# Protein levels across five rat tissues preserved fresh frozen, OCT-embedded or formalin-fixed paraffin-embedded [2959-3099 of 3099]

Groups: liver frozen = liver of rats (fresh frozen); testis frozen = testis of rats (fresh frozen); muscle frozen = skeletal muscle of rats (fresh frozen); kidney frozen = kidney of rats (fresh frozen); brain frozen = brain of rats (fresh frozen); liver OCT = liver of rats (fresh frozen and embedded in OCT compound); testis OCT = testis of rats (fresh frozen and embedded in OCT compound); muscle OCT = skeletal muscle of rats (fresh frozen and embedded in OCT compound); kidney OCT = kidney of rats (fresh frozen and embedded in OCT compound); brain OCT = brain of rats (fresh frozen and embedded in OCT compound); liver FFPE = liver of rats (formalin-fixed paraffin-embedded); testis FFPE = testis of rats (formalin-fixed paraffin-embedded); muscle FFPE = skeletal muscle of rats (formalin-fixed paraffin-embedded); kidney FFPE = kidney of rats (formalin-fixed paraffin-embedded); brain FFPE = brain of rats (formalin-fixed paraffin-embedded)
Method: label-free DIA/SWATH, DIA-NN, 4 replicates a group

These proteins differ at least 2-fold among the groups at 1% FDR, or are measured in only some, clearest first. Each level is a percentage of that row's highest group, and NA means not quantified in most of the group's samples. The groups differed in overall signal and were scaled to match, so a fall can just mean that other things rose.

| gene | accession | protein | liver frozen | testis frozen | muscle frozen | kidney frozen | brain frozen | liver OCT | testis OCT | muscle OCT | kidney OCT | brain OCT | liver FFPE | testis FFPE | muscle FFPE | kidney FFPE | brain FFPE |
| --- | --- | --- | --- | --- | --- | --- | --- | --- | --- | --- | --- | --- | --- | --- | --- | --- | --- |
| Ssbp1 | P28042 | Single-stranded DNA-binding protein, mitochondrial | 100 | 48 | 92 | 77 | 69 | 77 | 40 | 67 | 65 | 55 | 64 | 38 | NA | 50 | 62 |
| Phospho2 | Q66HC4 | Pyridoxal phosphate phosphatase PHOSPHO2 | NA | 100 | NA | NA | 77 | NA | 93 | NA | NA | NA | NA | 41 | NA | NA | NA |
| Dclk1 | O08875 | Serine/threonine-protein kinase DCLK1 | NA | NA | NA | 44 | 51 | NA | NA | NA | NA | 100 | NA | NA | NA | NA | 35 |
| Gtf2f2 | Q01750 | General transcription factor IIF subunit 2 | 79 | 100 | NA | 57 | 59 | NA | 95 | NA | 74 | NA | 41 | 82 | NA | NA | NA |
| Fis1 | P84817 | Mitochondrial fission 1 protein | 75 | 59 | 92 | 77 | 100 | 51 | 50 | 56 | 59 | 79 | 55 | 53 | 79 | 66 | 89 |
| Dek | Q6AXS3 | Protein DEK | 61 | 65 | NA | 94 | 64 | 62 | 67 | NA | 100 | 65 | 56 | 45 | NA | 85 | 74 |
| Samd4a | B5DF21 | Protein Smaug homolog 1 | 43 | 66 | NA | NA | NA | NA | 90 | NA | NA | NA | NA | 100 | NA | NA | NA |
| Chmp3 | Q8CGS4 | Charged multivesicular body protein 3 | 63 | 91 | 87 | 96 | 83 | 60 | 99 | NA | 100 | 98 | 40 | 52 | NA | NA | NA |
| Lgals2 | Q9Z144 | Galectin-2 | 38 | NA | NA | 61 | NA | 100 | NA | NA | 62 | NA | 73 | NA | NA | NA | NA |
| Ttpa | P41034 | Alpha-tocopherol transfer protein | 63 | NA | NA | NA | NA | 74 | NA | NA | NA | NA | 100 | NA | NA | NA | NA |
| Nr4a3 | P51179 | Nuclear receptor subfamily 4 group A member 3 | 86 | 47 | NA | NA | NA | NA | 57 | NA | 62 | NA | 100 | 97 | NA | 39 | NA |
| Dcakd | Q6AY55 | Dephospho-CoA kinase domain-containing protein | 61 | 84 | NA | 57 | 72 | 41 | 100 | NA | 70 | 54 | 92 | 93 | NA | 89 | 83 |
| Dnajc8 | Q642C0 | DnaJ homolog subfamily C member 8 | 58 | 100 | NA | 62 | 56 | 43 | 97 | NA | 60 | 78 | NA | 73 | NA | NA | NA |
| Serbp1 | Q6AXS5 | SERPINE1 mRNA-binding protein 1 | 81 | 66 | 100 | 43 | 38 | 71 | 65 | 62 | 52 | 46 | 70 | 47 | 71 | 40 | 37 |
| Apod | P23593 | Apolipoprotein D | NA | NA | NA | NA | 100 | NA | NA | NA | NA | 48 | NA | NA | NA | NA | 70 |
| Iws1 | Q3SWT4 | Protein IWS1 homolog | NA | 100 | NA | 43 | 43 | NA | 95 | NA | 45 | NA | NA | 76 | NA | NA | NA |
| Ntm | Q62718 | Neurotrimin | NA | NA | NA | NA | 47 | NA | NA | NA | NA | 100 | NA | NA | NA | NA | 55 |
| Spaca9 | Q4V8P4 | Sperm acrosome-associated protein 9 | NA | 100 | NA | NA | NA | NA | 95 | NA | NA | NA | NA | 55 | NA | NA | NA |
| RT1-Bb | P29826 | Rano class II histocompatibility antigen, B-1 beta chain | NA | NA | NA | 61 | NA | NA | NA | NA | 44 | NA | 56 | 39 | NA | 100 | NA |
| Slc17a7 | Q62634 | Vesicular glutamate transporter 1 | NA | NA | NA | NA | 33 | NA | NA | NA | NA | 100 | NA | NA | NA | NA | 37 |
| Csnk1g3 | Q62763 | Casein kinase I isoform gamma-3 | NA | NA | NA | 33 | 85 | NA | NA | NA | NA | 100 | NA | NA | NA | NA | NA |
| Mtr | Q9Z2Q4 | Methionine synthase | NA | 48 | NA | 79 | NA | 52 | 62 | NA | 73 | NA | 59 | 100 | NA | 58 | NA |
| Fabp7 | P55051 | Fatty acid-binding protein, brain | 63 | NA | NA | NA | 73 | 100 | NA | NA | NA | 95 | 82 | NA | NA | NA | 72 |
| Epb41l5 | Q5FVG2 | Band 4.1-like protein 5 | 51 | 40 | NA | 100 | 69 | 46 | 47 | NA | 95 | 53 | 69 | NA | NA | 85 | 56 |
| Rapgef4 | Q9Z1C7 | Rap guanine nucleotide exchange factor 4 | NA | NA | NA | NA | 46 | NA | NA | NA | NA | 63 | NA | NA | NA | NA | 100 |
| Vps33a | Q63615 | Vacuolar protein sorting-associated protein 33A | NA | 42 | NA | 40 | 94 | NA | 60 | NA | NA | 100 | NA | 83 | NA | NA | 98 |
| Selenos | Q8VHV8 | Selenoprotein S | NA | 100 | NA | NA | NA | NA | 42 | NA | NA | NA | NA | NA | NA | NA | NA |
| Itfg1 | Q8R4E1 | T-cell immunomodulatory protein | 71 | NA | NA | 42 | 87 | NA | NA | NA | 44 | 96 | NA | NA | NA | NA | 100 |
| Smpd2 | Q9ET64 | Sphingomyelin phosphodiesterase 2 | NA | 69 | NA | NA | NA | NA | 70 | NA | 41 | NA | 48 | 100 | NA | 62 | NA |
| Slc6a18 | Q62687 | Sodium-dependent neutral amino acid transporter B(0)AT3 | NA | NA | NA | 39 | NA | NA | NA | NA | 50 | NA | NA | NA | NA | 100 | NA |
| Mybbp1a | O35821 | Myb-binding protein 1A | 60 | 56 | NA | 52 | 36 | 61 | 62 | NA | 47 | 77 | 79 | 100 | NA | 75 | 46 |
| Ndufaf5 | B2GV71 | Arginine-hydroxylase NDUFAF5, mitochondrial | NA | 94 | NA | 45 | 78 | NA | 76 | NA | 73 | 44 | 47 | 89 | NA | 100 | 94 |
| Fbxo6 | Q923V4 | F-box only protein 6 | 51 | 60 | 85 | 61 | 58 | 35 | 56 | 100 | 57 | 70 | 40 | 59 | NA | 62 | 72 |
| Igf1 | P08025 | Insulin-like growth factor 1 | 55 | NA | NA | 73 | NA | 100 | NA | NA | 50 | NA | 41 | NA | NA | NA | NA |
| Gale | P18645 | UDP-glucose 4-epimerase | 100 | NA | NA | NA | 75 | 58 | NA | NA | NA | 40 | 51 | NA | NA | NA | 68 |
| Commd5 | Q9ERR2 | COMM domain-containing protein 5 | 54 | NA | NA | 56 | 58 | 67 | NA | NA | 38 | 66 | 66 | 100 | NA | 95 | 93 |
| Mrpl23 | Q63750 | Large ribosomal subunit protein uL23m | NA | NA | NA | 47 | 54 | NA | NA | NA | 56 | NA | 51 | 92 | NA | 100 | 49 |
| Fntb | Q02293 | Protein farnesyltransferase subunit beta | NA | NA | NA | NA | 89 | NA | NA | NA | NA | 41 | NA | NA | NA | NA | 100 |
| Ece1 | P42893 | Endothelin-converting enzyme 1 | 100 | 47 | NA | NA | NA | 78 | NA | NA | NA | NA | 95 | NA | NA | NA | NA |
| Rbm5 | B2GV05 | RNA-binding protein 5 | NA | 48 | NA | NA | NA | NA | 46 | NA | NA | NA | NA | 100 | NA | NA | 62 |
| Pex6 | P54777 | Peroxisomal ATPase PEX6 | 46 | 45 | NA | 52 | NA | 57 | 62 | NA | 46 | NA | 100 | 69 | NA | 74 | 66 |
| Nlgn2 | Q62888 | Neuroligin-2 | NA | NA | NA | NA | 46 | NA | NA | NA | NA | 63 | NA | NA | NA | NA | 100 |
| S1pr1 | P48303 | Sphingosine 1-phosphate receptor 1 | NA | NA | NA | NA | 100 | NA | NA | NA | NA | 41 | NA | NA | NA | NA | NA |
| Babam2 | Q6P7Q1 | BRISC and BRCA1-A complex member 2 | 49 | 44 | 58 | 54 | 55 | 48 | 44 | 65 | 57 | 52 | 100 | 72 | NA | 88 | 70 |
| Syt7 | Q62747 | Synaptotagmin-7 | NA | NA | NA | NA | 96 | NA | NA | NA | NA | 100 | NA | NA | NA | NA | 39 |
| Glrx2 | Q6AXW1 | Glutaredoxin-2, mitochondrial | NA | 75 | NA | 47 | 100 | NA | 42 | NA | 36 | 92 | NA | NA | NA | NA | NA |
| Cldn3 | Q63400 | Claudin-3 | 48 | NA | NA | NA | NA | 100 | NA | NA | NA | NA | 63 | NA | NA | NA | NA |
| Ddx21 | Q3B8Q1 | Nucleolar RNA helicase 2 | 59 | 73 | NA | 67 | 44 | 75 | 83 | NA | 60 | 69 | 100 | 98 | NA | 66 | NA |
| Fam131b | Q568Z1 | Protein FAM131B | NA | NA | NA | NA | 49 | NA | NA | NA | NA | 46 | NA | NA | NA | NA | 100 |
| Numbl | A1L1I3 | Numb-like protein | NA | NA | NA | NA | 55 | NA | NA | NA | NA | 100 | NA | NA | NA | NA | 46 |
| Mrps25 | Q4QR80 | Small ribosomal subunit protein mS25 | NA | 41 | NA | NA | 61 | NA | NA | NA | 100 | 69 | NA | NA | NA | NA | NA |
| Hsd17b13 | Q5M875 | 17-beta-hydroxysteroid dehydrogenase 13 | 52 | NA | NA | NA | NA | 100 | NA | NA | NA | NA | 60 | NA | NA | NA | NA |
| Tdrd3 | Q66HC1 | Tudor domain-containing protein 3 | NA | 100 | NA | 40 | NA | NA | 52 | NA | NA | NA | NA | NA | NA | NA | NA |
| Dgkz | O08560 | Diacylglycerol kinase zeta | NA | NA | NA | NA | 49 | NA | NA | NA | NA | 88 | NA | NA | NA | NA | 100 |
| Rdh7 | P55006 | Retinol dehydrogenase 7 | 83 | NA | NA | NA | NA | 100 | NA | NA | NA | NA | 77 | NA | NA | NA | NA |
| Rbm22 | Q4V7D7 | Pre-mRNA-splicing factor RBM22 | 46 | 60 | NA | NA | NA | NA | 59 | NA | 41 | NA | NA | 100 | NA | NA | NA |
| Adam5 | Q5BK84 | Disintegrin and metalloproteinase domain-containing protein 5 | NA | 69 | NA | NA | NA | NA | 41 | NA | NA | NA | NA | 100 | NA | NA | NA |
| Polr2g | P62489 | DNA-directed RNA polymerase II subunit RPB7 | NA | 79 | NA | 43 | NA | NA | 90 | NA | NA | NA | NA | 100 | NA | NA | NA |
| Gabra2 | P23576 | Gamma-aminobutyric acid receptor subunit alpha-2 | NA | NA | NA | NA | 38 | NA | NA | NA | NA | 72 | NA | NA | NA | NA | 100 |
| Ttc39b | D3ZC96 | Tetratricopeptide repeat protein 39B | 100 | 74 | NA | 73 | NA | 81 | 95 | NA | 61 | 38 | 87 | 54 | NA | NA | NA |
| Pdcl | Q63737 | Phosducin-like protein | NA | 58 | NA | NA | 92 | 51 | 40 | NA | NA | 82 | NA | 37 | NA | NA | 100 |
| Tektl1 | Q4V7B5 | Tektin-like protein 1 | NA | 58 | NA | NA | NA | NA | 49 | NA | NA | NA | NA | 100 | NA | NA | NA |
| Krt7 | Q6IG12 | Keratin, type II cytoskeletal 7 | NA | NA | NA | 75 | NA | NA | NA | NA | 100 | NA | NA | NA | NA | 43 | NA |
| Emc3 | Q5U2V8 | ER membrane protein complex subunit 3 | 53 | 65 | NA | 47 | 72 | 48 | NA | NA | 38 | NA | NA | NA | NA | NA | 100 |
| Ppil3 | Q812D3 | Peptidyl-prolyl cis-trans isomerase-like 3 | NA | 100 | 52 | NA | NA | NA | 72 | NA | NA | NA | NA | 48 | NA | NA | NA |
| Kcna4 | P15385 | Potassium voltage-gated channel subfamily A member 4 | NA | NA | NA | NA | 64 | NA | 50 | NA | NA | 69 | NA | NA | NA | NA | 100 |
| Nubp2 | Q68FS1 | Cytosolic Fe-S cluster assembly factor NUBP2 | 43 | 56 | NA | 97 | 44 | 97 | 84 | NA | 83 | 58 | 89 | 82 | NA | 100 | 91 |
| Pdzk1ip1 | Q923S2 | PDZK1-interacting protein 1 | NA | NA | NA | 100 | NA | NA | NA | NA | 67 | NA | NA | NA | NA | 45 | NA |
| Coro1b | O89046 | Coronin-1B | 92 | 82 | NA | 65 | 100 | 68 | 81 | NA | 74 | 90 | 63 | 62 | NA | 61 | 64 |
| Scn4b | Q7M730 | Sodium channel regulatory subunit beta-4 | NA | NA | 38 | NA | 100 | NA | NA | 62 | NA | 34 | NA | NA | NA | NA | 38 |
| Dlg2 | Q63622 | Disks large homolog 2 | NA | NA | NA | NA | 49 | NA | NA | NA | NA | 100 | 85 | NA | NA | NA | 77 |
| Gck | P17712 | Hexokinase-4 | 56 | NA | NA | NA | NA | 100 | NA | NA | NA | NA | 82 | NA | NA | NA | NA |
| Cd63 | P28648 | CD63 antigen | 54 | NA | 46 | 71 | 63 | 85 | NA | NA | 94 | NA | NA | 50 | NA | 100 | NA |
| Fam151a | Q642A7 | Protein FAM151A | NA | NA | NA | 100 | NA | NA | NA | NA | 53 | NA | NA | NA | NA | 46 | NA |
| Gad1 | P18088 | Glutamate decarboxylase 1 | 100 | NA | NA | NA | 97 | NA | NA | NA | NA | 49 | NA | NA | NA | NA | 52 |
| Pcp4 | P63055 | Calmodulin regulator protein PCP4 | NA | NA | NA | NA | 100 | NA | NA | NA | NA | 33 | NA | NA | NA | NA | 47 |
| Cdhr5 | Q9JIK1 | Cadherin-related family member 5 | NA | NA | NA | 77 | NA | NA | NA | NA | 68 | NA | NA | NA | NA | 100 | NA |
| Gabrb1/Gabrb3/Gabrb2 | P15431 | Gamma-aminobutyric acid receptor subunit beta-1 | NA | NA | NA | NA | 60 | NA | NA | NA | NA | 100 | NA | NA | NA | NA | 79 |
| Tagln3 | P37805 | Transgelin-3 | NA | NA | NA | NA | 89 | NA | NA | NA | NA | 100 | NA | NA | NA | NA | 70 |
| Slc17a6 | Q9JI12 | Vesicular glutamate transporter 2 | NA | NA | NA | NA | 100 | NA | NA | NA | NA | 38 | NA | NA | NA | NA | NA |
| Ggn | Q66HC8 | Gametogenetin | NA | 83 | NA | NA | NA | NA | 48 | NA | NA | NA | NA | 100 | NA | NA | NA |
| Cep41 | Q4KM37 | Centrosomal protein of 41 kDa | NA | 100 | NA | NA | 64 | NA | 72 | NA | NA | 48 | NA | 96 | NA | NA | NA |
| Slc6a5 | P58295 | Sodium- and chloride-dependent glycine transporter 2 | NA | NA | NA | NA | 100 | NA | NA | NA | NA | NA | NA | NA | NA | NA | 44 |
| C8b | P55314 | Complement component C8 beta chain | 100 | 45 | NA | 43 | NA | 52 | 49 | NA | 47 | NA | 77 | 51 | NA | 60 | NA |
| Dcun1d5 | Q5PPL2 | DCN1-like protein 5 | NA | 87 | NA | NA | NA | NA | 100 | NA | NA | NA | NA | 48 | NA | NA | NA |
| Actl7b | Q4QR76 | Actin-like protein 7B | NA | 96 | NA | NA | NA | NA | 100 | NA | NA | NA | NA | 73 | NA | NA | NA |
| Igsf1 | Q925N6 | Immunoglobulin superfamily member 1 | NA | 54 | NA | NA | 62 | NA | 45 | NA | NA | NA | NA | 100 | NA | NA | 85 |
| Slc22a8 | Q9R1U7 | Organic anion transporter 3 | NA | NA | NA | 100 | NA | NA | NA | NA | 88 | NA | NA | NA | NA | 59 | NA |
| Tcp11 | Q5XI00 | T-complex protein 11 homolog | NA | 100 | NA | NA | NA | NA | 93 | NA | NA | NA | NA | 77 | NA | NA | NA |
| Drc1 | Q5XI65 | Dynein regulatory complex protein 1 | NA | 74 | NA | NA | NA | NA | 100 | NA | NA | NA | NA | 47 | NA | NA | NA |
| Gabbr2 | O88871 | Gamma-aminobutyric acid type B receptor subunit 2 | NA | NA | NA | NA | 62 | NA | NA | NA | NA | 100 | NA | NA | NA | NA | 46 |
| Ampd3 | O09178 | AMP deaminase 3 | NA | NA | NA | NA | 62 | NA | NA | NA | NA | 46 | NA | NA | NA | NA | 100 |
| Lcat | P18424 | Phosphatidylcholine-sterol acyltransferase | 83 | NA | NA | NA | NA | 48 | NA | NA | NA | NA | 100 | NA | NA | NA | NA |
| Grwd1 | Q5XI13 | Glutamate-rich WD repeat-containing protein 1 | 49 | 69 | NA | 57 | NA | NA | 94 | NA | 65 | NA | NA | 100 | NA | NA | NA |
| Slc44a4 | Q6MG71 | Choline transporter-like protein 4 | NA | NA | NA | 72 | NA | NA | NA | NA | 100 | NA | 49 | NA | NA | 67 | NA |
| Dpp10 | Q6Q629 | Inactive dipeptidyl peptidase 10 | NA | NA | NA | 100 | 31 | NA | NA | NA | 90 | 51 | NA | NA | NA | NA | 32 |
| Glyr1 | Q5RKH0 | Cytokine-like nuclear factor N-PAC | 81 | 100 | NA | 96 | 67 | 80 | 85 | NA | 81 | 48 | 52 | 52 | NA | NA | 54 |
| Dnaaf3 | D3ZCM9 | Dynein axonemal assembly factor 3 | NA | 50 | NA | NA | NA | NA | 50 | NA | NA | NA | NA | 100 | NA | NA | NA |
| Gtpbp4 | Q99P77 | GTP-binding protein 4 | 77 | 63 | NA | 50 | NA | NA | 76 | NA | NA | NA | 52 | 100 | NA | NA | NA |
| Olfm2 | Q568Y7 | Noelin-2 | NA | NA | NA | NA | 46 | NA | NA | NA | NA | 100 | NA | NA | NA | NA | NA |
| Hnmt | Q01984 | Histamine N-methyltransferase | NA | NA | NA | 59 | NA | NA | NA | NA | 100 | NA | NA | NA | NA | 65 | NA |
| Gpr37l1 | Q9QYC5 | G-protein coupled receptor 37-like 1 | NA | NA | NA | NA | 51 | NA | NA | NA | NA | 73 | NA | NA | NA | NA | 100 |
| Azgp1 | Q63678 | Zinc-alpha-2-glycoprotein | 100 | 86 | 67 | 76 | NA | 84 | 76 | NA | 66 | NA | NA | 50 | NA | NA | NA |
| Slc28a1 | Q62674 | Sodium/nucleoside cotransporter 1 | 100 | NA | NA | 70 | NA | 53 | NA | NA | 47 | NA | NA | NA | NA | NA | NA |
| Acrbp | Q6AY33 | Acrosin-binding protein | NA | 100 | NA | NA | NA | 56 | 86 | NA | NA | NA | NA | 75 | NA | NA | NA |
| Arhgef6 | Q5XXR3 | Rho guanine nucleotide exchange factor 6 | NA | 100 | NA | NA | NA | NA | 97 | NA | NA | NA | NA | 64 | NA | NA | 77 |
| Spata19 | Q920Q3 | Spermatogenesis-associated protein 19, mitochondrial | NA | 100 | NA | NA | NA | NA | 71 | NA | NA | NA | NA | 64 | NA | NA | NA |
| Iyd | Q5BK17 | Iodotyrosine deiodinase 1 | 74 | NA | NA | 64 | NA | 100 | NA | NA | 73 | NA | 99 | NA | NA | 85 | NA |
| Kcna2 | P63142 | Potassium voltage-gated channel subfamily A member 2 | NA | NA | NA | NA | 88 | NA | NA | NA | NA | 55 | NA | NA | NA | NA | 100 |
| Cox6a2 | P10817 | Cytochrome c oxidase subunit 6A2, mitochondrial | NA | NA | 100 | NA | NA | NA | NA | 55 | NA | NA | NA | NA | NA | NA | NA |
| Syt12 | P97610 | Synaptotagmin-12 | NA | NA | NA | NA | 54 | NA | NA | NA | NA | 55 | NA | NA | NA | NA | 100 |
| Gad2 | Q05683 | Glutamate decarboxylase 2 | NA | NA | NA | NA | 100 | NA | NA | NA | NA | 76 | NA | NA | NA | NA | 76 |
| Eml5 | Q6ED65 | Echinoderm microtubule-associated protein-like 5 | NA | 38 | NA | 51 | NA | 100 | 63 | NA | NA | 68 | NA | NA | NA | 25 | 49 |
| Ermn | Q5RJL0 | Ermin | NA | NA | NA | NA | 100 | NA | NA | NA | NA | 61 | NA | NA | NA | NA | 65 |
| Hsd3b5 | P27364 | NADPH-dependent 3-keto-steroid reductase Hsd3b5 | NA | NA | NA | NA | NA | 100 | NA | NA | NA | NA | 84 | NA | NA | NA | NA |
| Ment | Q5XI62 | Protein MENT | NA | 72 | NA | NA | NA | NA | 85 | NA | NA | NA | NA | 100 | NA | NA | NA |
| Gpr158 | D4A6L0 | Metabotropic glycine receptor | NA | NA | NA | NA | 70 | NA | NA | NA | NA | 100 | NA | NA | NA | NA | 70 |
| Kcnab2 | P62483 | Voltage-gated potassium channel subunit beta-2 | NA | NA | NA | NA | 100 | NA | NA | NA | NA | 88 | NA | NA | NA | NA | 92 |
| Cadm3 | Q1WIM3 | Cell adhesion molecule 3 | NA | NA | NA | NA | 97 | NA | NA | NA | NA | 100 | NA | NA | NA | NA | 87 |
| H1-9 | D3ZZW6 | Histone H1.9 | NA | 77 | NA | NA | NA | NA | 100 | NA | NA | NA | NA | 66 | NA | NA | NA |
| Irgc | Q6AYF9 | Interferon-inducible GTPase 5 | NA | 91 | NA | NA | NA | NA | 88 | NA | NA | NA | NA | 100 | NA | NA | NA |
| Mapk12 | Q63538 | Mitogen-activated protein kinase 12 | NA | NA | 100 | NA | NA | NA | NA | 93 | NA | NA | NA | NA | 86 | NA | NA |
| Sv2a | Q02563 | Synaptic vesicle glycoprotein 2A | NA | NA | NA | NA | 100 | NA | NA | NA | NA | 95 | NA | NA | NA | NA | 67 |
| Slc8a2 | P48768 | Sodium/calcium exchanger 2 | NA | NA | NA | NA | 75 | NA | NA | NA | NA | 100 | NA | NA | NA | NA | 81 |
| Scn2b | P54900 | Sodium channel regulatory subunit beta-2 | NA | NA | NA | NA | 79 | NA | NA | NA | NA | 100 | NA | NA | NA | NA | 61 |
| Dnali1 | Q4FZV3 | Axonemal dynein light intermediate polypeptide 1 | NA | 91 | NA | NA | NA | NA | 92 | NA | NA | NA | NA | 100 | NA | NA | NA |
| Cyp11a1 | P14137 | Cholesterol side-chain cleavage enzyme, mitochondrial | NA | 88 | NA | NA | NA | NA | 100 | NA | NA | NA | NA | 77 | NA | 87 | NA |
| Prm3 | Q64256 | Protamine-3 | NA | 85 | NA | NA | NA | NA | 71 | NA | NA | NA | NA | 100 | NA | NA | NA |
| Gabra1 | P62813 | Gamma-aminobutyric acid receptor subunit alpha-1 | NA | NA | NA | NA | 87 | NA | NA | NA | NA | 100 | NA | NA | NA | NA | 100 |
| Acnat2 | Q5FVR5 | Acyl-coenzyme A amino acid N-acyltransferase 2 | NA | NA | NA | NA | NA | 100 | NA | NA | NA | NA | 94 | NA | NA | NA | NA |
| Lrrc46 | Q6AXZ2 | Leucine-rich repeat-containing protein 46 | NA | 100 | NA | NA | NA | NA | 96 | NA | NA | NA | NA | 97 | NA | NA | NA |
| Nrgn | Q04940 | Neurogranin | NA | NA | NA | NA | 74 | NA | NA | NA | NA | 100 | NA | NA | NA | NA | 69 |
| Dpp6 | P46101 | A-type potassium channel modulatory protein DPP6 | NA | NA | NA | NA | 99 | NA | NA | NA | NA | 100 | NA | NA | NA | NA | 94 |
| Glb1l3 | Q5XIL5 | Beta-galactosidase-1-like protein 3 | NA | 100 | 99 | NA | NA | NA | 94 | NA | NA | NA | NA | 93 | NA | NA | NA |
| Gabra3/Gabra2/Gabra1 | P20236 | Gamma-aminobutyric acid receptor subunit alpha-3 | NA | NA | NA | NA | 78 | NA | NA | NA | NA | 100 | NA | NA | NA | NA | 89 |
| Agxt | P09139 | Alanine--glyoxylate aminotransferase | 96 | NA | NA | NA | NA | 83 | NA | NA | NA | NA | 100 | NA | NA | NA | NA |
| Fxyd2 | Q04679 | Sodium/potassium-transporting ATPase subunit gamma | NA | NA | NA | 98 | NA | NA | NA | NA | 100 | NA | NA | NA | NA | 91 | NA |
| Oaz3 | A1BPI0 | Ornithine decarboxylase antizyme 3 | NA | 100 | NA | NA | NA | NA | 99 | NA | NA | NA | NA | NA | NA | NA | NA |
| Pdha2 | Q06437 | Pyruvate dehydrogenase E1 component subunit alpha, testis-specific form, mitochondrial | NA | 98 | NA | NA | NA | NA | 100 | NA | NA | NA | NA | 96 | NA | NA | NA |
| Tgs1 | P85107 | Trimethylguanosine synthase | NA | NA | NA | NA | NA | NA | 100 | NA | NA | NA | NA | NA | NA | NA | NA |
| Sult2a2 | P50235 | Sulfotransferase 2A2 | 100 | NA | NA | NA | NA | NA | NA | NA | NA | NA | NA | NA | NA | NA | NA |